Plasma metabolites in chronically stressed male Sprague-Dawley rats treated with albiflorin or fluoxetine (targeted HILIC, negative ion mode)

Male Sprague-Dawley rats were subjected to chronic unpredictable mild stress, one random stressor a day over five weeks, a common model of depression-like behaviour. Stressed rats then received saline, the antidepressant fluoxetine (a selective serotonin reuptake inhibitor) or albiflorin by gavage daily for a week, and unstressed controls received saline. Albiflorin is a monoterpene glycoside from peony root that is being studied as a candidate antidepressant. Plasma was extracted with methanol/acetonitrile and profiled with a targeted panel of polar metabolites and lipids.

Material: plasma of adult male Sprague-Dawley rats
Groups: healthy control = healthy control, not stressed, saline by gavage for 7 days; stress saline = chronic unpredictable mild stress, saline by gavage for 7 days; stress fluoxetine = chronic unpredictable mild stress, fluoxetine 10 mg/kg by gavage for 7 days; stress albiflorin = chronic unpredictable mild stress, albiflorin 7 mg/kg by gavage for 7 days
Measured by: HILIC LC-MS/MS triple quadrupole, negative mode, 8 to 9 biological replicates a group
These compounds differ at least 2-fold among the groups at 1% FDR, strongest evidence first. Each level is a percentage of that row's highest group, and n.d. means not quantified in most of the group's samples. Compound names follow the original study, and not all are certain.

Molecule	healthy control	stress saline	stress fluoxetine	stress albiflorin
Quinolinic acid	83	100	97	31
4-Aminobenzoic acid	100	42	100	39
12-HETE	74	100	83	33
CoA	37	67	80	100
Oxaloacetic acid	51	100	36	48
PI 36:1	61	100	86	38
PA 16:1_18:1	47	82	84	100
SM 18:1;O2/20:0	44	96	100	99

Quinolinic acid, a kynurenine-pathway product of tryptophan breakdown, and 12-HETE, an arachidonic acid metabolite, are both higher in stressed rats given saline or fluoxetine than in controls or in rats given albiflorin. Coenzyme A and one phosphatidic acid peak in the albiflorin group.